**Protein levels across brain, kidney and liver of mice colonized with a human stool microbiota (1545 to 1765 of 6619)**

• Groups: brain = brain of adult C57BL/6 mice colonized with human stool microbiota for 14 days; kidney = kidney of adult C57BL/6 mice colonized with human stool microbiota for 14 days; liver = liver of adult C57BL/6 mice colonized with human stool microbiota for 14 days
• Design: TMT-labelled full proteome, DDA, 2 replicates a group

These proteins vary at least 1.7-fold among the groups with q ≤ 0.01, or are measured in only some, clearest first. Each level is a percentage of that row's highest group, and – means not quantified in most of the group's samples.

| symbol | protein name | brain | kidney | liver |
| --- | --- | --- | --- | --- |
| Vamp8 | Vesicle-associated membrane protein 8 | 23 | 100 | 43 |
| Cpne9 | Copine-9 | 100 | 23 | 28 |
| Acot12 | Acetyl-coenzyme A thioesterase | 22 | 100 | 71 |
| Anxa4 | Annexin A4 | 23 | 100 | 87 |
| Anxa13 | Annexin A13 | 20 | 100 | 49 |
| Sms | Spermine synthase | 100 | 49 | 23 |
| Cyp2j5 | Cytochrome P450 2J5 | 23 | 100 | 92 |
| Dhx58 | ATP-dependent RNA helicase DHX58 | 21 | 30 | 100 |
| Ap2a1 | AP-2 complex subunit alpha-1 | 100 | 24 | 23 |
| Cpb2 | Carboxypeptidase B2 | 23 | 89 | 100 |
| Rell2 | RELT-like protein 2 | 100 | 22 | 34 |
| Glul | Glutamine synthetase | 97 | 19 | 100 |
| Trim47 | E3 ubiquitin-protein ligase TRIM47 | 23 | 100 | 38 |
| Serpini1 | Neuroserpin | 100 | 19 | 19 |
| Aco1 | Cytoplasmic aconitate hydratase | 23 | 100 | 100 |
| Coq8a | Atypical kinase COQ8A, mitochondrial | 21 | 44 | 100 |
| Coro1a | Coronin-1A | 100 | 24 | 23 |
| Gnaz | Guanine nucleotide-binding protein G(z) subunit alpha | 100 | 25 | 22 |
| Dynll1 | Dynein light chain 1, cytoplasmic | 100 | 36 | 19 |
| Scpep1 | Retinoid-inducible serine carboxypeptidase | 23 | 93 | 100 |
| Ppp1r9b | Neurabin-2 | 100 | 23 | 22 |
| Me1 | NADP-dependent malic enzyme | 22 | 100 | 78 |
| Cfhr4 | Complement factor H-related 4 | 23 | 69 | 100 |
| Hpx | Hemopexin | 23 | 100 | 90 |
| Msn | Moesin | 23 | 100 | 36 |
| Tnfaip8 | Tumor necrosis factor alpha-induced protein 8 | 23 | 100 | 28 |
| Cd276 | CD276 antigen | 100 | 21 | 20 |
| Psd | PH and SEC7 domain-containing protein 1 | 100 | 23 | 31 |
| Slc39a14 | Metal cation symporter ZIP14 | 23 | 26 | 100 |
| Gstm5 | Glutathione S-transferase Mu 5 | 100 | 76 | 23 |
| Lrfn2 | Leucine-rich repeat and fibronectin type-III domain-containing protein 2 | 100 | 23 | 35 |
| Cd47 | Leukocyte surface antigen CD47 | 100 | 32 | 23 |
| Cpt2 | Carnitine O-palmitoyltransferase 2, mitochondrial | 23 | 90 | 100 |
| Cables1 | CDK5 and ABL1 enzyme substrate 1 | 100 | 32 | 23 |
| Pglyrp2 | N-acetylmuramoyl-L-alanine amidase | 20 | 51 | 100 |
| Cd81 | CD81 antigen | 100 | 33 | 23 |
| Tubb5 | Tubulin beta-5 chain | 100 | 23 | 39 |
| Apoa2 | Apolipoprotein A-II | 22 | 90 | 100 |
| Mcur1 | Mitochondrial calcium uniporter regulator 1 | 23 | 100 | 33 |
| Cyp4a10 | Cytochrome P450 4A10 | 23 | 46 | 100 |
| Ybx1 | Y-box-binding protein 1 | 23 | 100 | 99 |
| Rilp | Rab-interacting lysosomal protein | 23 | 46 | 100 |
| Cpne5 | Copine-5 | 100 | 23 | 30 |
| Thrsp | Thyroid hormone-inducible hepatic protein | 19 | 27 | 100 |
| Pawr | PRKC apoptosis WT1 regulator protein | 23 | 100 | 31 |
| Pnliprp1 | Inactive pancreatic lipase-related protein 1 | 13 | 15 | 100 |
| C6 | Complement component C6 | 21 | 45 | 100 |
| Cgn | Cingulin | 23 | 48 | 100 |
| Acy1 | Aminoacylase-1 | 23 | 100 | 44 |
| Padi2 | Protein-arginine deiminase type-2 | 100 | 17 | 22 |
| Acadvl | Very long-chain specific acyl-CoA dehydrogenase, mitochondrial | 23 | 98 | 100 |
| Kif2a | Kinesin-like protein KIF2A | 100 | 23 | 24 |
| Fkbp1a | Peptidyl-prolyl cis-trans isomerase FKBP1A | 100 | 28 | 23 |
| Slc12a7 | Solute carrier family 12 member 7 | 23 | 100 | 41 |
| Slc18a3 | Vesicular acetylcholine transporter | 100 | 21 | 24 |
| Rnaseh1 | Ribonuclease H1 | 23 | 90 | 100 |
| Napepld | N-acyl-phosphatidylethanolamine-hydrolyzing phospholipase D | 100 | 42 | 23 |
| Siae | Sialate O-acetylesterase | 23 | 31 | 100 |
| F9 | Coagulation factor IX | 23 | 92 | 100 |
| Hapln2 | Hyaluronan and proteoglycan link protein 2 | 100 | 23 | 24 |
| Myo15b | Myosin XVB | 23 | 100 | 32 |
| Cntnap2 | Contactin-associated protein-like 2 | 100 | 22 | 26 |
| Dlgap4 | Disks large-associated protein 4 | 100 | 23 | 25 |
| Col5a2 | Collagen alpha-2(V) chain | 23 | 100 | 46 |
| Rimbp2 | RIMS-binding protein 2 | 100 | 23 | 29 |
| Etfdh | Electron transfer flavoprotein-ubiquinone oxidoreductase, mitochondrial | 23 | 74 | 100 |
| Slc5a7 | High affinity choline transporter 1 | 100 | 92 | 22 |
| B4galnt1 | Beta-1,4 N-acetylgalactosaminyltransferase 1 | 51 | 23 | 100 |
| Pxn | Paxillin | 23 | 100 | 48 |
| Tmem19 | Transmembrane protein 19 | 23 | 81 | 100 |
| Cuedc2 | CUE domain-containing protein 2 | 100 | 25 | 21 |
| Erap1 | Endoplasmic reticulum aminopeptidase 1 | 22 | 36 | 100 |
| Lman1 | Protein ERGIC-53 | 22 | 40 | 100 |
| Fgg | Fibrinogen gamma chain | 23 | 79 | 100 |
| Amigo1 | Amphoterin-induced protein 1 | 100 | 23 | 33 |
| Hsd17b10 | 3-hydroxyacyl-CoA dehydrogenase type-2 | 23 | 55 | 100 |
| Hibadh | 3-hydroxyisobutyrate dehydrogenase, mitochondrial | 23 | 100 | 66 |
| Iqsec1 | IQ motif and SEC7 domain-containing protein 1 | 100 | 23 | 25 |
| Pdia6 | Protein disulfide-isomerase A6 | 23 | 40 | 100 |
| Dgki | Diacylglycerol kinase iota | 100 | 22 | 26 |
| Slc2a13 | Proton myo-inositol cotransporter | 100 | 20 | 22 |
| Rnf141 | RING finger protein 141 | 100 | 23 | 43 |
| Tstd1 | Thiosulfate sulfurtransferase (rhodanese)-like domain-containing 1 | 23 | 51 | 100 |
| Megf10 | Multiple epidermal growth factor-like domains protein 10 | 100 | 23 | 28 |
| Itpr1 | Inositol 1,4,5-trisphosphate-gated calcium channel ITPR1 | 100 | 34 | 23 |
| Fsd1 | Fibronectin type III and SPRY domain-containing protein 1 | 100 | 24 | 30 |
| Gm4952 | Glycine N-acyltransferase-like protein | 22 | 25 | 100 |
| Adgrb3 | Adhesion G protein-coupled receptor B3 | 100 | 24 | 26 |
| Galnt13 | Polypeptide N-acetylgalactosaminyltransferase 13 | 100 | 23 | 28 |
| Clip2 | CAP-Gly domain-containing linker protein 2 | 100 | 30 | 22 |
| Dcx | Neuronal migration protein doublecortin | 100 | 20 | 19 |
| Elmo3 | Engulfment and cell motility protein 3 | 24 | 100 | 72 |
| Clec11a | C-type lectin domain family 11 member A | 23 | 100 | 50 |
| Ugp2 | UTP--glucose-1-phosphate uridylyltransferase | 23 | 29 | 100 |
| Prex1 | Phosphatidylinositol 3,4,5-trisphosphate-dependent Rac exchanger 1 protein | 100 | 24 | 29 |
| Nt5dc3 | 5'-nucleotidase domain-containing protein 3 | 100 | 24 | 32 |
| Sccpdh | Saccharopine dehydrogenase-like oxidoreductase | 100 | 36 | 22 |
| Grm3 | Metabotropic glutamate receptor 3 | 100 | 25 | 20 |
| Ehd4 | EH domain-containing protein 4 | 26 | 100 | 24 |
| Sc5d | Lathosterol oxidase | 21 | 24 | 100 |
| Gspt2 | Eukaryotic peptide chain release factor GTP-binding subunit ERF3B | 100 | 24 | 26 |
| Map1lc3a | Microtubule-associated protein 1 light chain 3 alpha | 100 | 21 | 22 |
| Q5EBG8 | Uncharacterized protein C1orf50 homolog | 24 | 35 | 100 |
| Hadha | Trifunctional enzyme subunit alpha, mitochondrial | 23 | 59 | 100 |
| Tspyl4 | Testis-specific Y-encoded-like protein 4 | 100 | 28 | 24 |
| Mrc1 | Macrophage mannose receptor 1 | 29 | 21 | 100 |
| Mcm10 | Protein MCM10 homolog | 25 | 24 | 100 |
| FRRS1 | Ferric-chelate reductase 1 | 23 | 100 | 73 |
| Vwa1 | von Willebrand factor A domain-containing protein 1 | 100 | 72 | 23 |
| Decr2 | Peroxisomal 2,4-dienoyl-CoA reductase [(3E)-enoyl-CoA-producing] | 20 | 45 | 100 |
| Gltpd2 | Glycolipid transfer protein domain-containing protein 2 | 23 | 29 | 100 |
| Rundc3b | RUN domain-containing protein 3B | 100 | 23 | 28 |
| Slc17a8 | Vesicular glutamate transporter 3 | 100 | 24 | 32 |
| Prdx5 | Peroxiredoxin-5, mitochondrial | 24 | 100 | 27 |
| Akap6 | A kinase (PRKA) anchor protein 6 | 100 | 24 | 32 |
| Ttn | Titin | 100 | 23 | 22 |
| Ighv1-31 | Immunoglobulin heavy variable 1-31 | 23 | 84 | 100 |
| Clasp2 | CLIP-associating protein 2 | 100 | 24 | 24 |
| Inpp4a | Inositol polyphosphate-4-phosphatase type I A | 100 | 24 | 27 |
| Slitrk3 | SLIT and NTRK-like protein 3 | 100 | 24 | 27 |
| Dlg3 | Disks large homolog 3 | 100 | 24 | 29 |
| B4galt1 | Beta-1,4-galactosyltransferase 1 | 24 | 100 | 98 |
| Arhgap20 | Rho GTPase-activating protein 20 | 100 | 23 | 43 |
| Sec11a | Signal peptidase complex catalytic subunit SEC11A | 24 | 50 | 100 |
| Bend6 | BEN domain-containing protein 6 | 100 | 23 | 24 |
| Naglu | Alpha-N-acetylglucosaminidase | 23 | 51 | 100 |
| Rgs20 | Regulator of G-protein signaling 20 | 100 | 22 | 26 |
| Ccdc177 | Coiled-coil domain-containing protein 177 | 100 | 24 | 33 |
| Crls1 | Cardiolipin synthase (CMP-forming) | 22 | 70 | 100 |
| Ahi1 | Jouberin | 100 | 21 | 23 |
| Armcx3 | Armadillo repeat-containing X-linked protein 3 | 100 | 24 | 30 |
| Rbks | Ribokinase | 24 | 79 | 100 |
| Arhgap18 | Rho GTPase-activating protein 18 | 24 | 100 | 38 |
| Acat1 | Acetyl-CoA acetyltransferase, mitochondrial | 23 | 100 | 49 |
| Ptprn2 | Receptor-type tyrosine-protein phosphatase N2 | 100 | 23 | 25 |
| C8g | Complement component C8 gamma chain | 24 | 59 | 100 |
| Cyp39a1 | 24-hydroxycholesterol 7-alpha-hydroxylase | 22 | 61 | 100 |
| Tmem30b | Cell cycle control protein 50B | 23 | 45 | 100 |
| Get1 | Guided entry of tail-anchored proteins factor 1 | 100 | 34 | 24 |
| Crabp2 | Cellular retinoic acid-binding protein 2 | 100 | 27 | 23 |
| Grik2 | Glutamate receptor ionotropic, kainate 2 | 100 | 24 | 37 |
| Eci2 | Enoyl-CoA delta isomerase 2 | 23 | 100 | 83 |
| Fmo4 | Dimethylaniline monooxygenase [N-oxide-forming] 4 | 24 | 100 | 47 |
| Arhgef9 | Rho guanine nucleotide exchange factor 9 | 100 | 25 | 24 |
| Slc6a8 | Sodium- and chloride-dependent creatine transporter 1 | 47 | 100 | 22 |
| Dcaf11 | DDB1- and CUL4-associated factor 11 | 20 | 23 | 100 |
| Ppp3cc | Serine/threonine-protein phosphatase 2B catalytic subunit gamma isoform | 100 | 24 | 23 |
| Hnf1a | Hepatocyte nuclear factor 1-alpha | 24 | 100 | 62 |
| Ccdc85b | Coiled-coil domain-containing protein 85B | 100 | 22 | 23 |
| Cyb5r3 | NADH-cytochrome b5 reductase 3 | 24 | 41 | 100 |
| Hint2 | Adenosine 5'-monophosphoramidase HINT2 | 24 | 100 | 78 |
| Aacs | Acetoacetyl-CoA synthetase | 24 | 100 | 83 |
| Kyat3 | Kynurenine--oxoglutarate transaminase 3 | 19 | 65 | 100 |
| Adgrl1 | Adhesion G protein-coupled receptor L1 | 100 | 23 | 22 |
| Hmgn3 | High mobility group nucleosome-binding domain-containing protein 3 | 100 | 60 | 19 |
| Pam | Peptidyl-glycine alpha-amidating monooxygenase | 100 | 26 | 22 |
| Chchd6 | MICOS complex subunit Mic25 | 100 | 60 | 21 |
| Capg | Macrophage-capping protein | 24 | 100 | 27 |
| Kndc1 | Kinase non-catalytic C-lobe domain-containing protein 1 | 100 | 23 | 29 |
| Dhfr | Dihydrofolate reductase | 24 | 98 | 100 |
| Serpina1d | Alpha-1-antitrypsin 1-4 | 19 | 100 | 88 |
| Pacs1 | Phosphofurin acidic cluster sorting protein 1 | 100 | 25 | 23 |
| Cldn14 | Claudin-14 | 25 | 23 | 100 |
| Rap1gap2 | Rap1 GTPase-activating protein 2 | 100 | 32 | 22 |
| Prg4 | Proteoglycan 4 | 23 | 46 | 100 |
| Hmx3 | Homeobox protein HMX3 | 100 | 24 | 33 |
| Kng2 | HMW kininogen-II | 23 | 90 | 100 |
| RO60 | RNA-binding protein Ro60 | 100 | 51 | 24 |
| Aldh16a1 | Aldehyde dehydrogenase family 16 member A1 | 24 | 62 | 100 |
| Plcl1 | Inactive phospholipase C-like protein 1 | 100 | 34 | 23 |
| Acp5 | Tartrate-resistant acid phosphatase type 5 | 23 | 40 | 100 |
| Coro2b | Coronin-2B | 100 | 24 | 24 |
| C3 | Complement C3 | 24 | 81 | 100 |
| Phkg2 | Phosphorylase b kinase gamma catalytic chain, liver/testis isoform | 31 | 24 | 100 |
| Mug1 | Murinoglobulin-1 | 24 | 69 | 100 |
| Kazn | Kazrin | 100 | 43 | 23 |
| C1s1 | Complement C1s-1 subcomponent | 24 | 55 | 100 |
| Lrrc1 | Leucine-rich repeat-containing protein 1 | 29 | 100 | 24 |
| Fxyd6 | FXYD domain-containing ion transport regulator 6 | 100 | 23 | 35 |
| Psme1 | Proteasome activator complex subunit 1 | 24 | 41 | 100 |
| Slc26a1 | Sulfate anion transporter 1 | 24 | 74 | 100 |
| Cobll1 | Cordon-bleu protein-like 1 | 24 | 100 | 65 |
| Emcn | Endomucin | 20 | 100 | 20 |
| Cped1 | Cadherin-like and PC-esterase domain-containing 1 | 24 | 33 | 100 |
| Erbb4 | Receptor tyrosine-protein kinase erbB-4 | 100 | 65 | 24 |
| Ttbk1 | Tau-tubulin kinase 1 | 100 | 24 | 28 |
| Kcnma1 | Calcium-activated potassium channel subunit alpha-1 | 100 | 23 | 26 |
| Ppp1r3f | Protein phosphatase 1 regulatory subunit 3F | 100 | 26 | 24 |
| Acss2 | Acetyl-coenzyme A synthetase, cytoplasmic | 22 | 58 | 100 |
| Adgrl3 | Adhesion G protein-coupled receptor L3 | 100 | 24 | 30 |
| Slc25a13 | Electrogenic aspartate/glutamate antiporter SLC25A13, mitochondrial | 24 | 64 | 100 |
| Ap3s2 | AP-3 complex subunit sigma-2 | 100 | 30 | 24 |
| Shc3 | SHC-transforming protein 3 | 77 | 24 | 100 |
| Kcna6 | Potassium voltage-gated channel subfamily A member 6 | 100 | 24 | 33 |
| Cracdl | Capping protein-inhibiting regulator of actin-like | 100 | 24 | 27 |
| Tmem132a | Transmembrane protein 132A | 100 | 23 | 26 |
| Adra2b | Alpha-2B adrenergic receptor | 24 | 100 | 27 |
| Rmdn1 | Regulator of microtubule dynamics protein 1 | 24 | 75 | 100 |
| Pdia4 | Protein disulfide-isomerase A4 | 24 | 41 | 100 |
| Fam171b | Protein FAM171B | 100 | 24 | 26 |
| Krt19 | Keratin, type I cytoskeletal 19 | 24 | 100 | 77 |
| Pdlim2 | PDZ and LIM domain protein 2 | 24 | 100 | 32 |
| Myo5b | Unconventional myosin-Vb | 24 | 100 | 38 |
| Igfbp7 | Insulin-like growth factor-binding protein 7 | 22 | 100 | 43 |
| Gcat | 2-amino-3-ketobutyrate coenzyme A ligase, mitochondrial | 24 | 45 | 100 |
| Chl1 | Neural cell adhesion molecule L1-like protein | 100 | 24 | 28 |
| Tprg1l | Tumor protein p63-regulated gene 1-like protein | 100 | 26 | 24 |
| Gbe1 | 1,4-alpha-glucan-branching enzyme | 24 | 29 | 100 |
| Cttnbp2 | Cortactin-binding protein 2 | 100 | 24 | 26 |
| Grin2c | Glutamate receptor ionotropic, NMDA 2C | 100 | 24 | 30 |
| Echs1 | Enoyl-CoA hydratase, mitochondrial | 24 | 71 | 100 |
| Ywhaq | 14-3-3 protein theta | 100 | 35 | 24 |
| Gpt2 | Alanine aminotransferase 2 | 25 | 25 | 100 |
| Rnf125 | E3 ubiquitin-protein ligase RNF125 | 21 | 19 | 100 |
| Por | NADPH--cytochrome P450 reductase | 24 | 70 | 100 |
| Rab11fip2 | Rab11 family-interacting protein 2 | 100 | 29 | 25 |
| Ces1c | Carboxylesterase 1C | 23 | 89 | 100 |
| Rap1gap | Rap1 GTPase-activating protein 1 | 100 | 35 | 23 |
| Asic1 | Acid-sensing ion channel 1 | 100 | 24 | 27 |
| Igtp | Immunity-related GTPase family M protein 3 | 23 | 50 | 100 |
| Bend5 | BEN domain-containing protein 5 | 32 | 100 | 25 |